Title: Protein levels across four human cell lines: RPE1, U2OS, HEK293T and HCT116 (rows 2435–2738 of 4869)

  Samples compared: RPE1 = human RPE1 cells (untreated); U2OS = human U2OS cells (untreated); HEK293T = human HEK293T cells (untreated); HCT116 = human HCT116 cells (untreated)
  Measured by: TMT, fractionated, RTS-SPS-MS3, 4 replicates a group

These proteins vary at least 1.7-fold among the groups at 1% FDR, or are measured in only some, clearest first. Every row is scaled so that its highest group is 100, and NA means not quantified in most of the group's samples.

  ZNF146: RPE1 = 31, U2OS = 50, HEK293T = 70, HCT116 = 100
  ATAT1: RPE1 = 33, U2OS = 79, HEK293T = 100, HCT116 = 87
  PPT2: RPE1 = 52, U2OS = 74, HEK293T = 100, HCT116 = 34
  PIK3CA: RPE1 = 99, U2OS = 100, HEK293T = 41, HCT116 = 99
  NUFIP2: RPE1 = 82, U2OS = 43, HEK293T = 70, HCT116 = 100
  CANT1: RPE1 = 72, U2OS = 100, HEK293T = 43, HCT116 = 65
  LRRC8D: RPE1 = 100, U2OS = 58, HEK293T = 38, HCT116 = 50
  CALM2: RPE1 = 100, U2OS = 83, HEK293T = 28, HCT116 = 49
  WDR19: RPE1 = 86, U2OS = 67, HEK293T = 100, HCT116 = 42
  NTHL1: RPE1 = 38, U2OS = 40, HEK293T = 100, HCT116 = 74
  TWSG1: RPE1 = 47, U2OS = 100, HEK293T = 28, HCT116 = 35
  MGA: RPE1 = 40, U2OS = 86, HEK293T = 100, HCT116 = 88
  DERL2: RPE1 = 100, U2OS = 62, HEK293T = 49, HCT116 = 42
  HEBP2: RPE1 = 100, U2OS = 78, HEK293T = 73, HCT116 = 38
  TCF12: RPE1 = 69, U2OS = 100, HEK293T = 37, HCT116 = 62
  THUMPD2: RPE1 = 36, U2OS = 45, HEK293T = 87, HCT116 = 100
  NOB1: RPE1 = 45, U2OS = 39, HEK293T = 59, HCT116 = 100
  PC: RPE1 = 57, U2OS = 86, HEK293T = 100, HCT116 = 42
  COA3: RPE1 = 52, U2OS = 59, HEK293T = 100, HCT116 = 39
  ANKMY2: RPE1 = 69, U2OS = 41, HEK293T = 58, HCT116 = 100
  APLP2: RPE1 = 100, U2OS = 48, HEK293T = 53, HCT116 = 42
  HAUS8: RPE1 = 58, U2OS = 40, HEK293T = 100, HCT116 = 82
  BBS4: RPE1 = 53, U2OS = 36, HEK293T = 100, HCT116 = 38
  AGPAT4: RPE1 = 79, U2OS = 54, HEK293T = 100, HCT116 = 38
  TMEM97: RPE1 = 42, U2OS = 100, HEK293T = 48, HCT116 = 31
  NOL11: RPE1 = 43, U2OS = 71, HEK293T = 78, HCT116 = 100
  CIRBP: RPE1 = 86, U2OS = 44, HEK293T = 75, HCT116 = 100
  SUB1: RPE1 = 40, U2OS = 100, HEK293T = 69, HCT116 = 66
  NOTCH2: RPE1 = 100, U2OS = 57, HEK293T = 40, HCT116 = 37
  LAMP2: RPE1 = 99, U2OS = 100, HEK293T = 78, HCT116 = 39
  WDR3: RPE1 = 40, U2OS = 60, HEK293T = 73, HCT116 = 100
  CPNE2: RPE1 = 100, U2OS = 79, HEK293T = 37, HCT116 = 77
  LMTK2: RPE1 = 43, U2OS = 100, HEK293T = 56, HCT116 = 38
  LUC7L3: RPE1 = 43, U2OS = 48, HEK293T = 100, HCT116 = 73
  PEAK1: RPE1 = 100, U2OS = 96, HEK293T = 50, HCT116 = 44
  ERG28: RPE1 = 40, U2OS = 100, HEK293T = 71, HCT116 = 47
  APOE: RPE1 = 100, U2OS = 63, HEK293T = 41, HCT116 = 30
  ADK: RPE1 = 100, U2OS = 65, HEK293T = 45, HCT116 = 48
  CMTR1: RPE1 = 54, U2OS = 100, HEK293T = 89, HCT116 = 46
  FCHO2: RPE1 = 100, U2OS = 49, HEK293T = 61, HCT116 = 38
  PCYT2: RPE1 = 87, U2OS = 62, HEK293T = 43, HCT116 = 100
  C11orf54: RPE1 = 100, U2OS = 68, HEK293T = 20, HCT116 = 36
  OGA: RPE1 = 76, U2OS = 45, HEK293T = 63, HCT116 = 100
  ELMOD2: RPE1 = 82, U2OS = 42, HEK293T = 100, HCT116 = 84
  CCNT1: RPE1 = 42, U2OS = 66, HEK293T = 64, HCT116 = 100
  PATZ1: RPE1 = 36, U2OS = 55, HEK293T = 100, HCT116 = 65
  SART3: RPE1 = 46, U2OS = 46, HEK293T = 64, HCT116 = 100
  GOLGA4: RPE1 = 100, U2OS = 54, HEK293T = 54, HCT116 = 44
  TXN2: RPE1 = 73, U2OS = 100, HEK293T = 48, HCT116 = 30
  HDAC1: RPE1 = 41, U2OS = 69, HEK293T = 96, HCT116 = 100
  FUCA1: RPE1 = 75, U2OS = 38, HEK293T = 100, HCT116 = 82
  ACAT2: RPE1 = 94, U2OS = 78, HEK293T = 100, HCT116 = 44
  SKP2: RPE1 = 33, U2OS = 71, HEK293T = 100, HCT116 = 46
  ATXN10: RPE1 = 84, U2OS = 45, HEK293T = 100, HCT116 = 69
  BLTP3A: RPE1 = 38, U2OS = 100, HEK293T = 59, HCT116 = 65
  GID4: RPE1 = 54, U2OS = 41, HEK293T = 100, HCT116 = 48
  DBNL: RPE1 = 100, U2OS = 86, HEK293T = 53, HCT116 = 45
  TTC17: RPE1 = 100, U2OS = 54, HEK293T = 41, HCT116 = 74
  PRCP: RPE1 = 84, U2OS = 100, HEK293T = 40, HCT116 = 52
  ANKLE2: RPE1 = 100, U2OS = 41, HEK293T = 52, HCT116 = 44
  PRCC: RPE1 = 41, U2OS = 57, HEK293T = 100, HCT116 = 53
  KLF5: RPE1 = 33, U2OS = 100, HEK293T = 51, HCT116 = 98
  RTEL1: RPE1 = 43, U2OS = 36, HEK293T = 78, HCT116 = 100
  SYNJ1: RPE1 = 78, U2OS = 63, HEK293T = 100, HCT116 = 42
  EEF1A2: RPE1 = 52, U2OS = 89, HEK293T = 46, HCT116 = 100
  DYNC1LI2: RPE1 = 100, U2OS = 48, HEK293T = 42, HCT116 = 56
  PDK1: RPE1 = 56, U2OS = 37, HEK293T = 100, HCT116 = 41
  SHQ1: RPE1 = 44, U2OS = 42, HEK293T = 100, HCT116 = 51
  DYRK1A: RPE1 = 100, U2OS = 46, HEK293T = 96, HCT116 = 99
  PML: RPE1 = 100, U2OS = 94, HEK293T = 42, HCT116 = 46
  HEXA: RPE1 = 98, U2OS = 81, HEK293T = 100, HCT116 = 43
  AP2A1: RPE1 = 100, U2OS = 93, HEK293T = 44, HCT116 = 59
  SPIRE1: RPE1 = 100, U2OS = 31, HEK293T = 43, HCT116 = 41
  METTL9: RPE1 = 100, U2OS = 53, HEK293T = 67, HCT116 = 38
  CEP97: RPE1 = 100, U2OS = 74, HEK293T = 79, HCT116 = 44
  FXR1: RPE1 = 75, U2OS = 82, HEK293T = 45, HCT116 = 100
  CDC73: RPE1 = 66, U2OS = 42, HEK293T = 100, HCT116 = 84
  DCK: RPE1 = 100, U2OS = 90, HEK293T = 40, HCT116 = 88
  LYN: RPE1 = 42, U2OS = 38, HEK293T = 54, HCT116 = 100
  SLC39A14: RPE1 = 92, U2OS = 100, HEK293T = 43, HCT116 = 98
  TBL3: RPE1 = 39, U2OS = 58, HEK293T = 71, HCT116 = 100
  RAC1: RPE1 = 91, U2OS = 100, HEK293T = 43, HCT116 = 59
  MORF4L2: RPE1 = 66, U2OS = 40, HEK293T = 100, HCT116 = 54
  ZHX1: RPE1 = 46, U2OS = 100, HEK293T = 88, HCT116 = 40
  WRN: RPE1 = 47, U2OS = 44, HEK293T = 69, HCT116 = 100
  HYCC1: RPE1 = 100, U2OS = 41, HEK293T = 78, HCT116 = 42
  BOD1: RPE1 = 47, U2OS = 46, HEK293T = 100, HCT116 = 38
  PDIA4: RPE1 = 83, U2OS = 43, HEK293T = 81, HCT116 = 100
  ALAS1: RPE1 = 43, U2OS = 38, HEK293T = 61, HCT116 = 100
  BUD23: RPE1 = 40, U2OS = 52, HEK293T = 63, HCT116 = 100
  CYTH2: RPE1 = 100, U2OS = 45, HEK293T = 36, HCT116 = 64
  CAMK1: RPE1 = 81, U2OS = 66, HEK293T = 100, HCT116 = 41
  ARHGEF1: RPE1 = 100, U2OS = 70, HEK293T = 45, HCT116 = 81
  CTTNBP2NL: RPE1 = 73, U2OS = 100, HEK293T = 44, HCT116 = 42
  MRGBP: RPE1 = 39, U2OS = 91, HEK293T = 73, HCT116 = 100
  DDX1: RPE1 = 67, U2OS = 100, HEK293T = 71, HCT116 = 42
  ANXA7: RPE1 = 100, U2OS = 79, HEK293T = 45, HCT116 = 61
  GCAT: RPE1 = 42, U2OS = 36, HEK293T = 100, HCT116 = 93
  RAD23A: RPE1 = 95, U2OS = 42, HEK293T = 76, HCT116 = 100
  PRKAR2A: RPE1 = 76, U2OS = 59, HEK293T = 100, HCT116 = 35
  EVI5L: RPE1 = 100, U2OS = 29, HEK293T = 57, HCT116 = 45
  EXD2: RPE1 = 42, U2OS = 60, HEK293T = 100, HCT116 = 42
  POLR3C: RPE1 = 41, U2OS = 59, HEK293T = 100, HCT116 = 65
  SYAP1: RPE1 = 69, U2OS = 39, HEK293T = 100, HCT116 = 55
  EIF4EBP1: RPE1 = 25, U2OS = 49, HEK293T = 78, HCT116 = 100
  UBE2E1: RPE1 = 32, U2OS = 65, HEK293T = 100, HCT116 = 81
  ATR: RPE1 = 61, U2OS = 45, HEK293T = 100, HCT116 = 96
  FOXRED1: RPE1 = 44, U2OS = 56, HEK293T = 59, HCT116 = 100
  TICAM2: RPE1 = 100, U2OS = 61, HEK293T = 37, HCT116 = 82
  PRDX5: RPE1 = 78, U2OS = 100, HEK293T = 25, HCT116 = 47
  UGGT1: RPE1 = 100, U2OS = 90, HEK293T = 46, HCT116 = 65
  IDE: RPE1 = 77, U2OS = 45, HEK293T = 81, HCT116 = 100
  GPCPD1: RPE1 = 50, U2OS = 38, HEK293T = 100, HCT116 = 94
  VEZT: RPE1 = 100, U2OS = 38, HEK293T = 70, HCT116 = 36
  IBA57: RPE1 = 34, U2OS = 73, HEK293T = 100, HCT116 = 50
  ARFGEF3: RPE1 = 100, U2OS = 53, HEK293T = 55, HCT116 = 36
  TMOD3: RPE1 = 100, U2OS = 77, HEK293T = 38, HCT116 = 74
  GNPTG: RPE1 = 100, U2OS = 59, HEK293T = 39, HCT116 = 50
  PTK2: RPE1 = 90, U2OS = 78, HEK293T = 46, HCT116 = 100
  GRAMD1A: RPE1 = 100, U2OS = 53, HEK293T = 55, HCT116 = 38
  NDUFAF4: RPE1 = 40, U2OS = 43, HEK293T = 100, HCT116 = 53
  PDK2: RPE1 = 39, U2OS = 89, HEK293T = 100, HCT116 = 89
  USP36: RPE1 = 42, U2OS = 75, HEK293T = 67, HCT116 = 100
  DCP1B: RPE1 = 40, U2OS = 100, HEK293T = 55, HCT116 = 46
  TERF1: RPE1 = 41, U2OS = 90, HEK293T = 75, HCT116 = 100
  ARPIN: RPE1 = 75, U2OS = 100, HEK293T = 77, HCT116 = 35
  SOD1: RPE1 = 35, U2OS = 100, HEK293T = 66, HCT116 = 50
  PUS7: RPE1 = 44, U2OS = 65, HEK293T = 85, HCT116 = 100
  SERINC3: RPE1 = 100, U2OS = 54, HEK293T = 34, HCT116 = 60
  ATP6V1H: RPE1 = 100, U2OS = 55, HEK293T = 68, HCT116 = 46
  GK5: RPE1 = 41, U2OS = 29, HEK293T = 100, HCT116 = 40
  POU2F1: RPE1 = 38, U2OS = 76, HEK293T = 100, HCT116 = 61
  MSANTD7: RPE1 = 46, U2OS = 38, HEK293T = 100, HCT116 = 75
  MAVS: RPE1 = 100, U2OS = 45, HEK293T = 55, HCT116 = 48
  IGF2BP2: RPE1 = 44, U2OS = 80, HEK293T = 72, HCT116 = 100
  DDX27: RPE1 = 46, U2OS = 100, HEK293T = 79, HCT116 = 70
  TFIP11: RPE1 = 45, U2OS = 67, HEK293T = 100, HCT116 = 72
  RPS6KA1: RPE1 = 44, U2OS = 84, HEK293T = 61, HCT116 = 100
  CIP2A: RPE1 = 79, U2OS = 89, HEK293T = 100, HCT116 = 41
  XYLB: RPE1 = 41, U2OS = 79, HEK293T = 100, HCT116 = 48
  APMAP: RPE1 = 86, U2OS = 100, HEK293T = 44, HCT116 = 60
  CEP43: RPE1 = 55, U2OS = 100, HEK293T = 67, HCT116 = 40
  DUS1L: RPE1 = 42, U2OS = 41, HEK293T = 99, HCT116 = 100
  TOP2B: RPE1 = 71, U2OS = 80, HEK293T = 100, HCT116 = 46
  PCM1: RPE1 = 82, U2OS = 46, HEK293T = 78, HCT116 = 100
  PRKACB: RPE1 = 89, U2OS = 46, HEK293T = 76, HCT116 = 100
  FAM193A: RPE1 = 100, U2OS = 69, HEK293T = 94, HCT116 = 44
  GOLM1: RPE1 = 96, U2OS = 45, HEK293T = 46, HCT116 = 100
  TALDO1: RPE1 = 100, U2OS = 44, HEK293T = 64, HCT116 = 74
  A0A494C100 MCM domain-containing protein: RPE1 = 33, U2OS = 47, HEK293T = 100, HCT116 = 51
  MGAT2: RPE1 = 100, U2OS = 98, HEK293T = 55, HCT116 = 43
  SRCAP: RPE1 = 43, U2OS = 41, HEK293T = 100, HCT116 = 50
  TOPBP1: RPE1 = 42, U2OS = 69, HEK293T = 100, HCT116 = 75
  RABEP2: RPE1 = 100, U2OS = 69, HEK293T = 57, HCT116 = 43
  CFAP298: RPE1 = 38, U2OS = 39, HEK293T = 100, HCT116 = 61
  TM9SF3: RPE1 = 100, U2OS = 62, HEK293T = 45, HCT116 = 38
  SETD1A: RPE1 = 52, U2OS = 43, HEK293T = 100, HCT116 = 67
  DCAF13: RPE1 = 34, U2OS = 61, HEK293T = 53, HCT116 = 100
  MCU: RPE1 = 100, U2OS = 88, HEK293T = 44, HCT116 = 64
  HP1BP3: RPE1 = 72, U2OS = 59, HEK293T = 30, HCT116 = 100
  CKAP2: RPE1 = 61, U2OS = 41, HEK293T = 100, HCT116 = 48
  SNAP47: RPE1 = 40, U2OS = 44, HEK293T = 100, HCT116 = 47
  XIAP: RPE1 = 70, U2OS = 41, HEK293T = 100, HCT116 = 67
  PRIM1: RPE1 = 42, U2OS = 76, HEK293T = 100, HCT116 = 89
  UHRF2: RPE1 = 100, U2OS = 42, HEK293T = 42, HCT116 = 71
  ZBTB48: RPE1 = 37, U2OS = 44, HEK293T = 89, HCT116 = 100
  GTF2F1: RPE1 = 58, U2OS = 43, HEK293T = 60, HCT116 = 100
  NFKB1: RPE1 = 89, U2OS = 91, HEK293T = 44, HCT116 = 100
  HMCES: RPE1 = 44, U2OS = 81, HEK293T = 100, HCT116 = 90
  ZNF318: RPE1 = 62, U2OS = 72, HEK293T = 100, HCT116 = 39
  ASPM: RPE1 = 100, U2OS = 64, HEK293T = 81, HCT116 = 41
  DSCC1: RPE1 = 41, U2OS = 65, HEK293T = 55, HCT116 = 100
  ZNF609: RPE1 = 56, U2OS = 100, HEK293T = 45, HCT116 = 67
  MTMR2: RPE1 = 100, U2OS = 91, HEK293T = 48, HCT116 = 54
  TMF1: RPE1 = 100, U2OS = 46, HEK293T = 95, HCT116 = 56
  CDC123: RPE1 = 48, U2OS = 45, HEK293T = 100, HCT116 = 93
  TBL1XR1: RPE1 = 100, U2OS = 66, HEK293T = 33, HCT116 = 72
  USP22: RPE1 = 42, U2OS = 84, HEK293T = 100, HCT116 = 55
  SCAPER: RPE1 = 57, U2OS = 47, HEK293T = 100, HCT116 = 43
  PLAA: RPE1 = 65, U2OS = 100, HEK293T = 49, HCT116 = 43
  HSP90AB3P: RPE1 = 51, U2OS = 38, HEK293T = 47, HCT116 = 100
  DNA2: RPE1 = 42, U2OS = 50, HEK293T = 100, HCT116 = 44
  TANC1: RPE1 = 100, U2OS = 71, HEK293T = 45, HCT116 = 53
  PDIA5: RPE1 = 37, U2OS = 59, HEK293T = 49, HCT116 = 100
  RBM41: RPE1 = 64, U2OS = 37, HEK293T = 100, HCT116 = 47
  ENSA: RPE1 = 38, U2OS = 49, HEK293T = 100, HCT116 = 41
  PAXX: RPE1 = 100, U2OS = 32, HEK293T = 42, HCT116 = 77
  NCKAP5L: RPE1 = 96, U2OS = 100, HEK293T = 60, HCT116 = 36
  EXOC4: RPE1 = 100, U2OS = 61, HEK293T = 79, HCT116 = 46
  JADE3: RPE1 = 36, U2OS = 100, HEK293T = 82, HCT116 = 93
  TBC1D23: RPE1 = 100, U2OS = 71, HEK293T = 69, HCT116 = 43
  RALY: RPE1 = 57, U2OS = 100, HEK293T = 40, HCT116 = 45
  TM7SF3: RPE1 = 100, U2OS = 92, HEK293T = 65, HCT116 = 40
  ORMDL2: RPE1 = 100, U2OS = 85, HEK293T = 52, HCT116 = 40
  NLGN2: RPE1 = 62, U2OS = 100, HEK293T = 34, HCT116 = 50
  ADNP2: RPE1 = 42, U2OS = 81, HEK293T = 58, HCT116 = 100
  KIF13B: RPE1 = 100, U2OS = 74, HEK293T = 45, HCT116 = 59
  PJA2: RPE1 = 79, U2OS = 61, HEK293T = 100, HCT116 = 42
  CAB39: RPE1 = 95, U2OS = 47, HEK293T = 87, HCT116 = 100
  KIF2C: RPE1 = 42, U2OS = 100, HEK293T = 42, HCT116 = 66
  ATG14: RPE1 = 80, U2OS = 71, HEK293T = 37, HCT116 = 100
  ABCB7: RPE1 = 43, U2OS = 80, HEK293T = 100, HCT116 = 50
  ACSL1: RPE1 = 100, U2OS = 89, HEK293T = 64, HCT116 = 45
  TWF1: RPE1 = 91, U2OS = 100, HEK293T = 47, HCT116 = 93
  JMJD6: RPE1 = 43, U2OS = 77, HEK293T = 72, HCT116 = 100
  C6orf89: RPE1 = 44, U2OS = 100, HEK293T = 43, HCT116 = 68
  LGALSL: RPE1 = 28, U2OS = 76, HEK293T = 100, HCT116 = 78
  NTPCR: RPE1 = 52, U2OS = 90, HEK293T = 100, HCT116 = 36
  SPC24: RPE1 = 82, U2OS = 100, HEK293T = 38, HCT116 = 26
  DDX18: RPE1 = 40, U2OS = 97, HEK293T = 81, HCT116 = 100
  CDK2: RPE1 = 46, U2OS = 70, HEK293T = 100, HCT116 = 88
  MCUB: RPE1 = 100, U2OS = 37, HEK293T = 57, HCT116 = 50
  SGCB: RPE1 = 100, U2OS = 98, HEK293T = 28, HCT116 = 47
  ZFYVE19: RPE1 = 63, U2OS = 100, HEK293T = 34, HCT116 = 54
  LDAF1: RPE1 = 32, U2OS = 37, HEK293T = 34, HCT116 = 100
  SAAL1: RPE1 = 43, U2OS = 80, HEK293T = 100, HCT116 = 94
  CNTN1: RPE1 = 28, U2OS = 37, HEK293T = 100, HCT116 = 31
  MTHFD1: RPE1 = 63, U2OS = 100, HEK293T = 63, HCT116 = 44
  DGCR6: RPE1 = 45, U2OS = 38, HEK293T = 100, HCT116 = 88
  ARPC3: RPE1 = 100, U2OS = 57, HEK293T = 46, HCT116 = 52
  RREB1: RPE1 = 42, U2OS = 53, HEK293T = 100, HCT116 = 73
  ASNSD1: RPE1 = 56, U2OS = 54, HEK293T = 100, HCT116 = 40
  TANK: RPE1 = 62, U2OS = 45, HEK293T = 38, HCT116 = 100
  NUCKS1: RPE1 = 54, U2OS = 53, HEK293T = 100, HCT116 = 42
  TFAP4: RPE1 = 36, U2OS = 61, HEK293T = 96, HCT116 = 100
  SLC12A9: RPE1 = 100, U2OS = 75, HEK293T = 79, HCT116 = 42
  CLPP: RPE1 = 59, U2OS = 43, HEK293T = 100, HCT116 = 92
  FXR2: RPE1 = 85, U2OS = 45, HEK293T = 100, HCT116 = 85
  BOLA2: RPE1 = 42, U2OS = 52, HEK293T = 100, HCT116 = 63
  DNPEP: RPE1 = 77, U2OS = 100, HEK293T = 35, HCT116 = 75
  BCKDHA: RPE1 = 85, U2OS = 58, HEK293T = 100, HCT116 = 32
  FAHD1: RPE1 = 100, U2OS = 93, HEK293T = 33, HCT116 = 33
  EEA1: RPE1 = 100, U2OS = 56, HEK293T = 45, HCT116 = 44
  RNF113A: RPE1 = 58, U2OS = 46, HEK293T = 100, HCT116 = 39
  UCK2: RPE1 = 50, U2OS = 40, HEK293T = 100, HCT116 = 77
  DSTYK: RPE1 = 92, U2OS = 91, HEK293T = 100, HCT116 = 42
  NFAT5: RPE1 = 44, U2OS = 90, HEK293T = 44, HCT116 = 100
  AP2A2: RPE1 = 100, U2OS = 46, HEK293T = 68, HCT116 = 58
  ESPL1: RPE1 = 42, U2OS = 100, HEK293T = 95, HCT116 = 87
  GTPBP4: RPE1 = 54, U2OS = 37, HEK293T = 72, HCT116 = 100
  TBC1D2B: RPE1 = 97, U2OS = 100, HEK293T = 72, HCT116 = 44
  PTTG1IP: RPE1 = 100, U2OS = 40, HEK293T = 28, HCT116 = 36
  SETX: RPE1 = 46, U2OS = 62, HEK293T = 51, HCT116 = 100
  PER1: RPE1 = 35, U2OS = 50, HEK293T = 100, HCT116 = 100
  IRF9: RPE1 = 76, U2OS = 100, HEK293T = 33, HCT116 = 40
  SH3BGRL: RPE1 = 100, U2OS = 66, HEK293T = 59, HCT116 = 36
  NLE1: RPE1 = 45, U2OS = 62, HEK293T = 65, HCT116 = 100
  LAMP1: RPE1 = 99, U2OS = 100, HEK293T = 40, HCT116 = 64
  CLPB: RPE1 = 46, U2OS = 57, HEK293T = 100, HCT116 = 55
  GAPVD1: RPE1 = 59, U2OS = 47, HEK293T = 100, HCT116 = 86
  SLC25A46: RPE1 = 100, U2OS = 40, HEK293T = 57, HCT116 = 39
  CGNL1: RPE1 = 92, U2OS = 100, HEK293T = 38, HCT116 = 54
  RXYLT1: RPE1 = 100, U2OS = 41, HEK293T = 32, HCT116 = 44
  SMYD5: RPE1 = 32, U2OS = 100, HEK293T = 39, HCT116 = 62
  KDM3B: RPE1 = 49, U2OS = 50, HEK293T = 86, HCT116 = 100
  CYBC1: RPE1 = 65, U2OS = 100, HEK293T = 39, HCT116 = 51
  SLC25A16: RPE1 = 100, U2OS = 94, HEK293T = 32, HCT116 = 38
  TBRG4: RPE1 = 46, U2OS = 90, HEK293T = 70, HCT116 = 100
  IRAK4: RPE1 = 100, U2OS = 40, HEK293T = 62, HCT116 = 57
  ZCCHC9: RPE1 = 40, U2OS = 57, HEK293T = 100, HCT116 = 94
  HECTD4: RPE1 = 67, U2OS = 59, HEK293T = 100, HCT116 = 46
  SSX2IP: RPE1 = 62, U2OS = 36, HEK293T = 78, HCT116 = 100
  NOSIP: RPE1 = 41, U2OS = 56, HEK293T = 58, HCT116 = 100
  USP40: RPE1 = 100, U2OS = 46, HEK293T = 42, HCT116 = 74
  WASHC2A: RPE1 = 100, U2OS = 75, HEK293T = 73, HCT116 = 43
  TNFRSF10B: RPE1 = 100, U2OS = 49, HEK293T = 36, HCT116 = 85
  JPT1: RPE1 = 42, U2OS = 85, HEK293T = 46, HCT116 = 100
  PLCG1: RPE1 = 78, U2OS = 97, HEK293T = 100, HCT116 = 43
  MPC2: RPE1 = 52, U2OS = 52, HEK293T = 100, HCT116 = 36
  ZNF106: RPE1 = 58, U2OS = 68, HEK293T = 100, HCT116 = 43
  PUS1: RPE1 = 42, U2OS = 94, HEK293T = 100, HCT116 = 92
  RAD51C: RPE1 = 43, U2OS = 65, HEK293T = 96, HCT116 = 100
  SSBP1: RPE1 = 49, U2OS = 45, HEK293T = 100, HCT116 = 62
  SLC30A9: RPE1 = 90, U2OS = 45, HEK293T = 100, HCT116 = 57
  CAMLG: RPE1 = 72, U2OS = 40, HEK293T = 100, HCT116 = 65
  DAAM1: RPE1 = 79, U2OS = 100, HEK293T = 74, HCT116 = 39
  PRPS2: RPE1 = 72, U2OS = 47, HEK293T = 100, HCT116 = 92
  ARIH2: RPE1 = 45, U2OS = 70, HEK293T = 100, HCT116 = 58
  HCCS: RPE1 = 90, U2OS = 45, HEK293T = 100, HCT116 = 65
  ANKFY1: RPE1 = 88, U2OS = 46, HEK293T = 100, HCT116 = 68
  CDK11A: RPE1 = 65, U2OS = 62, HEK293T = 39, HCT116 = 100
  FTL: RPE1 = 100, U2OS = 37, HEK293T = 42, HCT116 = 34
  KDSR: RPE1 = 100, U2OS = 61, HEK293T = 39, HCT116 = 77
  NBEAL2: RPE1 = 52, U2OS = 100, HEK293T = 40, HCT116 = 100
  ANO6: RPE1 = 100, U2OS = 91, HEK293T = 47, HCT116 = 73
  ZC3H11A: RPE1 = 48, U2OS = 98, HEK293T = 100, HCT116 = 77
  COPG2: RPE1 = 70, U2OS = 46, HEK293T = 100, HCT116 = 53
  KDM4B: RPE1 = 57, U2OS = 34, HEK293T = 100, HCT116 = 50
  TCEANC2: RPE1 = 43, U2OS = 50, HEK293T = 100, HCT116 = 56
  GLB1: RPE1 = 100, U2OS = 60, HEK293T = 80, HCT116 = 43
  NT5DC3: RPE1 = 100, U2OS = 49, HEK293T = 47, HCT116 = 86
  WDFY1: RPE1 = 100, U2OS = 56, HEK293T = 27, HCT116 = 39
  MIGA1: RPE1 = 80, U2OS = 41, HEK293T = 100, HCT116 = 60
  OGFR: RPE1 = 43, U2OS = 87, HEK293T = 54, HCT116 = 100
  SMARCC1: RPE1 = 45, U2OS = 67, HEK293T = 100, HCT116 = 78
  AATF: RPE1 = 43, U2OS = 87, HEK293T = 70, HCT116 = 100
  ZBED4: RPE1 = 40, U2OS = 68, HEK293T = 93, HCT116 = 100
  FBXL3: RPE1 = 48, U2OS = 51, HEK293T = 100, HCT116 = 36
  THOP1: RPE1 = 82, U2OS = 47, HEK293T = 67, HCT116 = 100
  E2F6: RPE1 = 39, U2OS = 73, HEK293T = 93, HCT116 = 100
  ARL3: RPE1 = 100, U2OS = 33, HEK293T = 35, HCT116 = 27
  DCTN2: RPE1 = 100, U2OS = 72, HEK293T = 64, HCT116 = 45
  VPS39: RPE1 = 100, U2OS = 39, HEK293T = 74, HCT116 = 68
  OSBPL3: RPE1 = 62, U2OS = 90, HEK293T = 44, HCT116 = 100